**Phosphorylation sites in human skin mast cells after 8 and 30 minutes of SCF stimulation (1 to 120 of 960)**

Mast cells were isolated and cultured from human skin, then exposed to stem cell factor (SCF, 10 ng/ml) for 8 or 30 minutes, or to PBS as a control. SCF is the ligand of KIT, a receptor tyrosine kinase that mast cells express at high levels and that drives their survival and growth. Ligand binding dimerizes and activates KIT, which then signals through pathways such as MEK/ERK, PI3K/Akt and STAT5. Phosphopeptides were enriched with IMAC, so each row is a single phosphorylation site and not a whole protein.

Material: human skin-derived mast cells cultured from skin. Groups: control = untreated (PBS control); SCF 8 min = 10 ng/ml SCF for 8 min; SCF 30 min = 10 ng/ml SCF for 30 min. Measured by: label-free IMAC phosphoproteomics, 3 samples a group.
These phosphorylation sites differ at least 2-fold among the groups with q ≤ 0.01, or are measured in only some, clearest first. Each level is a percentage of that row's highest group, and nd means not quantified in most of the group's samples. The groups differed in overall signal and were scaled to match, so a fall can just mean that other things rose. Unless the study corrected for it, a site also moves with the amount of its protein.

  DOK3 S330 Docking protein 3 [Q7L591] | control = 100, SCF 8 min = 71, SCF 30 min = 1
  GTF2I S103 General transcription factor II-I [P78347] | control = 1, SCF 8 min = 86, SCF 30 min = 100
  ALDH1A1 T337 Aldehyde dehydrogenase 1A1 [P00352] | control = 2, SCF 8 min = 58, SCF 30 min = 100
  VWA7 S461 von Willebrand factor A domain-containing protein 7 [Q9Y334] | control = 2, SCF 8 min = 75, SCF 30 min = 100
  PIP4P1 S162 Type 1 phosphatidylinositol 4,5-bisphosphate 4-phosphatase [Q86T03] | control = 3, SCF 8 min = 75, SCF 30 min = 100
  AHNAK S135 Neuroblast differentiation-associated protein AHNAK [Q09666] | control = 3, SCF 8 min = 100, SCF 30 min = 70
  LCP1 S5 Plastin-2 [P13796] | control = 2, SCF 8 min = 73, SCF 30 min = 100
  PEBP1 S52 Phosphatidylethanolamine-binding protein 1 [P30086] | control = 100, SCF 8 min = 99, SCF 30 min = 2
  CDC27 S364 Cell division cycle protein 27 homolog [P30260] | control = 2, SCF 8 min = 100, SCF 30 min = 89
  DENND4C S1225 DENN domain-containing protein 4C [Q5VZ89] | control = 4, SCF 8 min = 80, SCF 30 min = 100
  BIN2 S381 Bridging integrator 2 [A0A0A0MT10] | control = <1, SCF 8 min = 100, SCF 30 min = 56
  SNX2 T104 Sorting nexin-2 [O60749] | control = 4, SCF 8 min = 100, SCF 30 min = 90
  SRPK2 S494 SRSF protein kinase 2 [P78362] | control = 4, SCF 8 min = 92, SCF 30 min = 100
  AKAP12 S286 A-kinase anchor protein 12 [Q02952] | control = 5, SCF 8 min = 64, SCF 30 min = 100
  PALLD S893 Palladin [Q8WX93] | control = 5, SCF 8 min = 100, SCF 30 min = 84
  SNX17 S415 Sorting nexin-17 [Q15036] | control = 4, SCF 8 min = 57, SCF 30 min = 100
  KIT Y747 Mast/stem cell growth factor receptor Kit [P10721] | control = 4, SCF 8 min = 100, SCF 30 min = 60
  NHSL3 S612 NHS-like protein 3 [Q9P206] | control = 3, SCF 8 min = 64, SCF 30 min = 100
  EIF4G1 S1231 Eukaryotic translation initiation factor 4 gamma 1 [Q04637] | control = 5, SCF 8 min = 62, SCF 30 min = 100
  AHNAK2 S4419 Protein AHNAK2 [Q8IVF2] | control = 1, SCF 8 min = nd, SCF 30 min = 100
  SLC9A1 S703 Sodium/hydrogen exchanger 1 [P19634] | control = 6, SCF 8 min = 100, SCF 30 min = 87
  TRIM28 S473 Transcription intermediary factor 1-beta [Q13263] | control = 5, SCF 8 min = 67, SCF 30 min = 100
  PTPRC S1299 Receptor-type tyrosine-protein phosphatase C [P08575] | control = 6, SCF 8 min = 69, SCF 30 min = 100
  AHNAK S5110 Neuroblast differentiation-associated protein AHNAK [Q09666] | control = 4, SCF 8 min = 69, SCF 30 min = 100
  PPP6R1 S759 Serine/threonine-protein phosphatase 6 regulatory subunit 1 [Q9UPN7] | control = 6, SCF 8 min = 56, SCF 30 min = 100
  EIF4B S422 Eukaryotic translation initiation factor 4B [P23588] | control = 4, SCF 8 min = 100, SCF 30 min = 67
  UBAP1 S146 Ubiquitin-associated protein 1 [Q9NZ09] | control = 5, SCF 8 min = 69, SCF 30 min = 100
  SRRM2 T1531 Serine/arginine repetitive matrix protein 2 [Q9UQ35] | control = 100, SCF 8 min = 6, SCF 30 min = 5
  LARP4B S568 La-related protein 4B [Q92615] | control = 5, SCF 8 min = 64, SCF 30 min = 100
  RACGAP1 S203 Rac GTPase-activating protein 1 [Q9H0H5] | control = 6, SCF 8 min = 100, SCF 30 min = 82
  TESPA1 S7 Protein TESPA1 [A2RU30] | control = 4, SCF 8 min = 95, SCF 30 min = 100
  TOM1 S462 Target of Myb1 membrane trafficking protein [O60784] | control = 5, SCF 8 min = 63, SCF 30 min = 100
  MAP2K2 S295 Dual specificity mitogen-activated protein kinase kinase 2 [P36507] | control = 4, SCF 8 min = 57, SCF 30 min = 100
  CAVIN2 S25 Caveolae-associated protein 2 [O95810] | control = 8, SCF 8 min = 61, SCF 30 min = 100
  SEC16A S1964 Protein transport protein Sec16A [O15027] | control = 6, SCF 8 min = 67, SCF 30 min = 100
  MPLKIP S133 M-phase-specific PLK1-interacting protein [Q8TAP9] | control = 5, SCF 8 min = 90, SCF 30 min = 100
  PSME3 S24 Proteasome activator complex subunit 3 [P61289] | control = 7, SCF 8 min = 97, SCF 30 min = 100
  ESYT1 S963 Extended synaptotagmin-1 [Q9BSJ8] | control = 5, SCF 8 min = 50, SCF 30 min = 100
  ZYX S344 Zyxin [Q15942] | control = 7, SCF 8 min = 46, SCF 30 min = 100
  PI4K2A S9 Phosphatidylinositol 4-kinase type 2-alpha [Q9BTU6] | control = 6, SCF 8 min = 49, SCF 30 min = 100
  PHF14 S835 PHD finger protein 14 [O94880] | control = 7, SCF 8 min = 85, SCF 30 min = 100
  SYTL2 S301 Synaptotagmin-like protein 2 [Q9HCH5] | control = 6, SCF 8 min = 47, SCF 30 min = 100
  GBA2 S882 Non-lysosomal glucosylceramidase [Q9HCG7] | control = 7, SCF 8 min = 100, SCF 30 min = 99
  NHERF1 S280 Na(+)/H(+) exchange regulatory cofactor NHE-RF1 [O14745] | control = 9, SCF 8 min = 56, SCF 30 min = 100
  LARP1 S766 La-related protein 1 [Q6PKG0] | control = 7, SCF 8 min = 91, SCF 30 min = 100
  EPN1 S435 Epsin-1 [Q9Y6I3] | control = 7, SCF 8 min = 38, SCF 30 min = 100
  CIC S1345 Protein capicua homolog [Q96RK0] | control = 100, SCF 8 min = 5, SCF 30 min = nd
  AKT1S1 T246 Proline-rich AKT1 substrate 1 [Q96B36] | control = 9, SCF 8 min = 100, SCF 30 min = 100
  PHIP S1315 PH-interacting protein [Q8WWQ0] | control = 9, SCF 8 min = 78, SCF 30 min = 100
  DYNC1LI1 S516 Cytoplasmic dynein 1 light intermediate chain 1 [Q9Y6G9] | control = 7, SCF 8 min = 66, SCF 30 min = 100
  PXK S315 PX domain containing serine/threonine kinase like [Q7Z7A4] | control = 7, SCF 8 min = 100, SCF 30 min = 91
  SRRM1 S260 Serine/arginine repetitive matrix protein 1 [Q8IYB3] | control = 100, SCF 8 min = 5, SCF 30 min = 5
  MINDY1 S103 Ubiquitin carboxyl-terminal hydrolase MINDY-1 [Q8N5J2] | control = 5, SCF 8 min = 100, SCF 30 min = 96
  KIT Y823 Mast/stem cell growth factor receptor Kit [P10721] | control = 5, SCF 8 min = 54, SCF 30 min = 100
  U2SURP S244 U2 snRNP-associated SURP motif-containing protein [O15042] | control = 7, SCF 8 min = 100, SCF 30 min = 98
  RTN4 S7 Reticulon-4 [Q9NQC3] | control = 5, SCF 8 min = 60, SCF 30 min = 100
  LARP1 S774 La-related protein 1 [Q6PKG0] | control = 10, SCF 8 min = 86, SCF 30 min = 100
  RAB37 S23 Ras-related protein Rab-37 [Q96AX2] | control = 10, SCF 8 min = 51, SCF 30 min = 100
  NAA10 S205 N-alpha-acetyltransferase 10 [P41227] | control = 100, SCF 8 min = 50, SCF 30 min = 6
  RAPGEF2 S935 Rap guanine nucleotide exchange factor 2 [Q9Y4G8] | control = 9, SCF 8 min = 100, SCF 30 min = 83
  MAP2K2 S293 Dual specificity mitogen-activated protein kinase kinase 2 [P36507] | control = 8, SCF 8 min = 72, SCF 30 min = 100
  SYTL2 S344 Synaptotagmin-like protein 2 [Q9HCH5] | control = 8, SCF 8 min = 93, SCF 30 min = 100
  ELMSAN1 S661 ELM2 and SANT domain-containing protein 1 [A0A0A0MSU2] | control = 7, SCF 8 min = 70, SCF 30 min = 100
  STX7 S126 Syntaxin-7 [O15400] | control = 7, SCF 8 min = 62, SCF 30 min = 100
  PLIN3 S130 Perilipin-3 [O60664] | control = 9, SCF 8 min = 100, SCF 30 min = 57
  RBM34 S14 RNA-binding protein 34 [P42696] | control = 8, SCF 8 min = 100, SCF 30 min = 77
  EIF4B S445 Eukaryotic translation initiation factor 4B [P23588] | control = 10, SCF 8 min = 40, SCF 30 min = 100
  PAK1 T212 Serine/threonine-protein kinase PAK 1 [Q13153] | control = 11, SCF 8 min = 63, SCF 30 min = 100
  TRRAP S2077 Transformation/transcription domain-associated protein [Q9Y4A5] | control = 10, SCF 8 min = 100, SCF 30 min = 99
  mkl1 S191 MKL/myocardin-like protein 1 [W0Z7M9] | control = 8, SCF 8 min = 64, SCF 30 min = 100
  RAB44 S399 Ras-related protein Rab-44 [Q7Z6P3] | control = 9, SCF 8 min = 66, SCF 30 min = 100
  AKAP13 S2709 A-kinase anchor protein 13 [Q12802] | control = 8, SCF 8 min = 84, SCF 30 min = 100
  ELMSAN1 T655 ELM2 and SANT domain-containing protein 1 [A0A0A0MSU2] | control = 9, SCF 8 min = 80, SCF 30 min = 100
  PBXIP1 S43 Pre-B-cell leukemia transcription factor-interacting protein 1 [Q96AQ6] | control = 9, SCF 8 min = 53, SCF 30 min = 100
  SLC9A1 S726 Sodium/hydrogen exchanger 1 [P19634] | control = 5, SCF 8 min = 57, SCF 30 min = 100
  NUP214 T437 Nuclear pore complex protein Nup214 [P35658] | control = 12, SCF 8 min = 100, SCF 30 min = 74
  NCOA6 S1481 Nuclear receptor coactivator 6 [Q14686] | control = 7, SCF 8 min = 81, SCF 30 min = 100
  CRTC3 S443 CREB-regulated transcription coactivator 3 [Q6UUV7] | control = 9, SCF 8 min = 98, SCF 30 min = 100
  SPTAN1 S1029 Spectrin alpha chain, non-erythrocytic 1 [Q13813] | control = 100, SCF 8 min = nd, SCF 30 min = 6
  SLMAP S148 Sarcolemmal membrane-associated protein [Q14BN4] | control = 9, SCF 8 min = 69, SCF 30 min = 100
  GAB2 S623 GRB2-associated-binding protein 2 [Q9UQC2] | control = 9, SCF 8 min = 100, SCF 30 min = 72
  NELFA T277 Negative elongation factor A [Q9H3P2] | control = 7, SCF 8 min = 92, SCF 30 min = 100
  SPTAN1 S1031 Spectrin alpha chain, non-erythrocytic 1 [Q13813] | control = 100, SCF 8 min = nd, SCF 30 min = 6
  MICAL3 S1310 [F-actin]-monooxygenase MICAL3 [Q7RTP6] | control = 12, SCF 8 min = 61, SCF 30 min = 100
  EPN1 S454 Epsin-1 [Q9Y6I3] | control = 10, SCF 8 min = 60, SCF 30 min = 100
  ADD3 T12 Gamma-adducin [Q9UEY8] | control = 10, SCF 8 min = 45, SCF 30 min = 100
  BOD1L1 S800 Biorientation of chromosomes in cell division protein 1-like 1 [Q8NFC6] | control = 6, SCF 8 min = 84, SCF 30 min = 100
  PCIF1 T150 mRNA (2'-O-methyladenosine-N(6)-)-methyltransferase [Q9H4Z3] | control = 10, SCF 8 min = 100, SCF 30 min = 97
  MAVS S165 Mitochondrial antiviral-signaling protein [Q7Z434] | control = 5, SCF 8 min = 48, SCF 30 min = 100
  STK10 T952 Serine/threonine-protein kinase 10 [O94804] | control = 9, SCF 8 min = 99, SCF 30 min = 100
  UBE2O S839 (E3-independent) E2 ubiquitin-conjugating enzyme [Q9C0C9] | control = 8, SCF 8 min = 43, SCF 30 min = 100
  LARP7 S299 La-related protein 7 [Q4G0J3] | control = 9, SCF 8 min = 100, SCF 30 min = 73
  HNRNPU S4 Heterogeneous nuclear ribonucleoprotein U [Q00839] | control = 100, SCF 8 min = 12, SCF 30 min = 11
  ZNF22 S49 Zinc finger protein 22 [P17026] | control = 11, SCF 8 min = 75, SCF 30 min = 100
  ADD1 S12 Alpha-adducin [P35611] | control = 11, SCF 8 min = 86, SCF 30 min = 100
  DBNL S283 Drebrin-like protein [Q9UJU6] | control = 10, SCF 8 min = 58, SCF 30 min = 100
  HMGN1 S7 Non-histone chromosomal protein HMG-14 [P05114] | control = 8, SCF 8 min = 75, SCF 30 min = 100
  ARFIP1 S79 Arfaptin-1 [P53367] | control = 11, SCF 8 min = 63, SCF 30 min = 100
  AKT1S1 S183 Proline-rich AKT1 substrate 1 [Q96B36] | control = 11, SCF 8 min = 98, SCF 30 min = 100
  VAT1 S18 Synaptic vesicle membrane protein VAT-1 homolog [Q99536] | control = 5, SCF 8 min = 74, SCF 30 min = 100
  EI24 S330 Etoposide-induced protein 2.4 homolog [O14681] | control = 10, SCF 8 min = 41, SCF 30 min = 100
  BIN2 S249 Bridging integrator 2 [A0A0A0MT10] | control = 12, SCF 8 min = 40, SCF 30 min = 100
  SPECC1L T69 Sperm antigen with calponin homology and coiled-coil domains 1 like [Q69YQ0] | control = 12, SCF 8 min = 100, SCF 30 min = 98
  ARHGAP6 S939 Rho GTPase-activating protein 6 [O43182] | control = 10, SCF 8 min = 66, SCF 30 min = 100
  RAP1GAP2 S544 Rap1 GTPase-activating protein 2 [Q684P5] | control = 10, SCF 8 min = 51, SCF 30 min = 100
  DLC1 S566 Rho GTPase-activating protein 7 [Q96QB1] | control = 11, SCF 8 min = 63, SCF 30 min = 100
  PDCD4 S457 Programmed cell death protein 4 [Q53EL6] | control = 12, SCF 8 min = 100, SCF 30 min = 93
  ZC3HC1 S321 Nuclear-interacting partner of ALK [Q86WB0] | control = 12, SCF 8 min = 88, SCF 30 min = 100
  TRPC4 T675 Short transient receptor potential channel 4 [Q9UBN4] | control = 100, SCF 8 min = 10, SCF 30 min = 7
  ARHGAP25 S533 Rho GTPase-activating protein 25 [P42331] | control = 14, SCF 8 min = 43, SCF 30 min = 100
  KIT S965 Mast/stem cell growth factor receptor Kit [P10721] | control = 10, SCF 8 min = 37, SCF 30 min = 100
  CIC S645 Protein capicua homolog [Q96RK0] | control = 12, SCF 8 min = 83, SCF 30 min = 100
  CBLL1 S201 E3 ubiquitin-protein ligase Hakai [Q75N03] | control = 11, SCF 8 min = 87, SCF 30 min = 100
  NEK1 S868 Serine/threonine-protein kinase Nek1 [Q96PY6] | control = 11, SCF 8 min = 72, SCF 30 min = 100
  NUP107 S11 Nuclear pore complex protein Nup107 [P57740] | control = 12, SCF 8 min = 100, SCF 30 min = 30
  EPB41L1 T475 Band 4.1-like protein 1 [Q9H4G0] | control = 11, SCF 8 min = 84, SCF 30 min = 100
  RAD23B S160 UV excision repair protein RAD23 homolog B [P54727] | control = 11, SCF 8 min = 63, SCF 30 min = 100
  LMNB1 T20 Lamin-B1 [P20700] | control = 13, SCF 8 min = 40, SCF 30 min = 100
  MEPCE S152 7SK snRNA methylphosphate capping enzyme [Q7L2J0] | control = 13, SCF 8 min = 85, SCF 30 min = 100
  LMNB2 T34 Lamin-B2 [Q03252] | control = 13, SCF 8 min = 35, SCF 30 min = 100

KIT Y747, a tyrosine in the receptor's kinase insert region, is barely detected in control cells, peaks at 8 minutes and has partly declined by 30 minutes, consistent with rapid receptor autophosphorylation. Several other sites, including EIF4B S422, a known target of ribosomal S6 kinases downstream of ERK and mTOR, follow a similar early rise. Over such short stimulations protein amounts are unlikely to change much, so shifts here mainly reflect phosphorylation.